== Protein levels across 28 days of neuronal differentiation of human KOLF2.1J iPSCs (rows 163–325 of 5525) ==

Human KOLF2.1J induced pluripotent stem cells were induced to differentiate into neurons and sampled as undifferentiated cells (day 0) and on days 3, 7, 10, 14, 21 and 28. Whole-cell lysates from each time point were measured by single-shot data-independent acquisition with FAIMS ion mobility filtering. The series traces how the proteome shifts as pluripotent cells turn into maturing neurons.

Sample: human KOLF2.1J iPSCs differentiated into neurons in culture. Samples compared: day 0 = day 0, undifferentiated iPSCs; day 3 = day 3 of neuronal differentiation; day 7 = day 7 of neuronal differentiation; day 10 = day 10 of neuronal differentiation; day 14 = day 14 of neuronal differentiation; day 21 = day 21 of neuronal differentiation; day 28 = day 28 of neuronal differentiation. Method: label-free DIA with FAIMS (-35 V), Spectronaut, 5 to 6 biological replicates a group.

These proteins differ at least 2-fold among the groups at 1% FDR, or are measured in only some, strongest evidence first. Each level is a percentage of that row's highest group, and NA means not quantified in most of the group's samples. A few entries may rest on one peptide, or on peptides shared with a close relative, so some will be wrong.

Gene name,day 0,day 3,day 7,day 10,day 14,day 21,day 28
NRCAM,1,7,41,69,89,96,100
TRIM3,7,27,66,77,85,89,100
RIMS3,5,5,33,55,79,76,100
SCRN1,7,24,42,62,74,86,100
GRM2,2,10,100,98,100,78,52
SLC8A2,5,21,69,63,82,100,99
TOP2A,100,63,11,6,5,6,5
GPX8,100,46,20,11,9,9,6
HECTD4,7,31,82,97,97,100,98
AP3B2,7,15,49,72,81,91,100
RBP1,6,25,59,90,100,90,80
NCAPD2,100,97,18,10,7,9,8
FLNA,100,52,22,15,10,7,9
FHL2,100,20,17,13,10,9,7
ITGA7,7,62,100,81,89,74,55
UBE2S,100,40,7,7,5,7,5
PRKACA,7,16,33,56,83,100,96
CACNA2D1,7,22,87,82,91,95,100
PPM1E,6,17,46,76,98,98,100
GJA1,100,16,2,2,2,NA,NA
CADM1,4,17,100,80,79,55,49
HOMER3,3,72,100,90,61,43,31
HID1,6,6,49,80,96,100,81
CLDN6,100,8,3,NA,2,2,3
ALDH5A1,7,6,10,22,41,78,100
NNT,8,32,63,65,72,90,100
CRIP2,8,3,13,27,52,79,100
AFAP1,5,56,100,83,70,61,76
HELLS,100,45,8,5,5,6,5
FLNC,8,91,100,80,54,29,19
SRGAP1,10,7,27,47,64,100,95
XPR1,9,7,17,36,80,100,91
TECPR1,8,96,100,91,88,84,70
KIF21A,15,8,27,52,76,87,100
HCN4,6,7,30,48,68,83,100
IGSF3,8,39,100,82,88,87,88
DCLK2,NA,8,24,42,60,81,100
GATM,5,100,40,28,20,13,12
KPNA2,100,34,13,13,10,8,8
VIM,8,8,13,30,55,87,100
PTBP1,100,90,36,20,13,9,7
MBLAC2,8,13,28,37,53,71,100
CDK1,100,98,11,6,5,6,4
CADM3,5,29,58,58,73,100,100
WASF1,8,12,32,60,78,91,100
ATP6V0A1,8,10,40,53,70,87,100
PIK3R1,8,23,33,57,75,93,100
GRIP1,8,7,19,43,70,94,100
HK2,100,44,13,7,6,7,7
P2RX3,NA,6,83,100,93,69,54
RCC2,100,67,25,20,14,10,8
ANXA3,100,79,18,16,11,7,8
SERPINH1,100,54,23,13,10,10,9
NT5DC1,100,70,8,11,13,14,16
RHOB,NA,5,22,51,83,100,78
DYNLT3,4,8,17,28,43,63,100
TRIO,9,17,43,54,72,83,100
DMXL2,8,20,36,50,70,96,100
AGAP1,8,38,43,52,66,79,100
HP1BP3,8,40,97,84,79,87,100
CELSR3,6,30,94,87,100,93,70
PACS1,12,9,21,42,63,82,100
GDPD1,8,13,78,88,94,100,78
SERPINI1,5,25,100,84,62,65,38
PEX5L,2,10,32,52,79,88,100
SIRT2,4,10,35,80,100,95,98
SERINC1,9,13,46,58,71,88,100
FN3K,9,14,26,54,85,90,100
ABLIM1,11,3,3,6,25,56,100
ZEB2,2,100,48,24,14,16,6
TJAP1,4,4,52,51,62,98,100
GDAP1,9,20,75,74,84,86,100
PREX1,9,36,91,100,67,45,37
FBLL1,5,14,85,91,99,99,100
CSRP2,100,64,27,18,10,5,9
STX12,5,15,50,61,78,97,100
CPEB3,4,17,56,84,95,95,100
SYT2,13,5,5,15,34,61,100
PAM16,9,32,62,90,100,74,54
PTPRD,9,20,71,82,79,98,100
CNN2,100,23,18,18,11,8,5
PDLIM5,100,78,29,14,5,4,10
BTBD17,2,100,43,24,22,20,11
ATP2B1,9,16,51,58,77,90,100
MAST1,6,14,86,100,99,89,76
CACNG8,12,5,13,15,32,87,100
NRG1,3,7,46,59,72,90,100
INHBE,7,44,60,81,100,68,85
PCDHA4,11,9,34,41,56,93,100
TMEFF2,NA,1,47,78,87,66,100
RIF1,100,61,11,7,6,7,8
CKB,8,46,88,100,95,76,66
KIDINS220,14,10,23,47,67,100,100
GMIP,9,71,100,71,49,35,26
GNAQ,11,10,33,42,59,78,100
GNB5,8,8,7,25,47,74,100
HSPG2,100,69,8,5,4,4,4
SLC25A12,12,9,18,23,38,62,100
BPGM,10,17,38,64,84,83,100
POU5F1,100,5,3,2,1,NA,NA
CYFIP2,10,14,30,55,77,91,100
TYMS,61,100,7,4,4,11,11
PPM1H,45,4,18,49,83,99,100
SEMA4D,24,6,21,54,88,100,89
AKR1C1,4,5,20,35,51,70,100
SEC11C,10,31,62,69,88,100,93
NPR2,6,78,100,65,57,53,35
KCNB2,3,16,85,74,98,100,93
NUDT3,10,15,26,63,88,91,100
WDR37,7,17,29,50,65,81,100
NASP,100,83,16,11,8,9,8
RAB33A,5,9,17,40,67,79,100
CADM4,10,18,31,34,52,77,100
NRXN1,4,6,39,41,63,91,100
MPP2,10,17,98,95,100,95,88
CDH13,NA,NA,6,23,49,75,100
FAM171A2,9,16,28,41,59,78,100
TRPV2,NA,9,34,46,69,98,100
NSF,10,25,46,52,67,84,100
TTYH2,9,67,98,100,95,77,58
CASKIN1,3,7,17,34,51,83,100
ACSL1,10,30,100,79,69,71,91
TMEM65,8,9,32,51,76,87,100
POU4F1,NA,11,99,94,100,87,62
LAMA5,16,28,100,54,35,21,9
TCF3,68,100,27,12,5,5,5
G3BP1,100,46,22,18,13,10,11
DIP2C,7,9,39,61,64,79,100
SULF2,9,21,94,63,74,100,84
KIFC1,90,100,16,8,6,9,6
COL4A2,61,100,7,3,3,6,4
NAXD,9,17,28,57,75,89,100
SH2D3C,NA,6,53,80,84,100,82
FAM83D,100,34,<1,NA,NA,NA,NA
CAMSAP3,31,9,22,41,58,79,100
MAD2L1,100,86,15,9,5,8,6
KAZN,3,5,14,49,68,88,100
DPYSL2,11,20,40,68,80,84,100
FRMD4A,11,17,39,64,64,80,100
TENM4,7,23,43,50,67,100,83
MACROD1,7,15,27,51,68,77,100
KCTD12,8,100,28,16,17,32,45
TJP2,100,17,5,3,2,3,2
KNOP1,100,47,22,12,10,9,12
TRIM36,10,62,97,89,80,100,94
ABCC11,11,14,28,57,75,90,100
PDE4DIP,27,8,50,86,93,100,79
TMEM132E,NA,4,17,16,37,75,100
PCBP3,5,7,23,46,63,89,100
SYN2,7,3,NA,7,19,58,100
KIF5C,12,24,84,100,95,94,92
SFRP1,100,19,20,15,10,7,5
GPD1L,4,9,18,36,56,72,100
IQGAP2,100,28,13,13,12,11,11
PRKCE,NA,7,9,26,38,73,100
PLD3,11,100,46,38,44,42,38
ACSL6,NA,NA,NA,10,31,61,100
EPHA4,12,29,76,94,100,95,77
GPATCH4,100,35,11,7,5,5,7
DKK3,14,4,7,24,34,81,100
RAB6B,7,12,68,77,82,100,99
CHTF18,100,79,26,13,10,13,8
ASAP1,10,29,59,82,100,96,88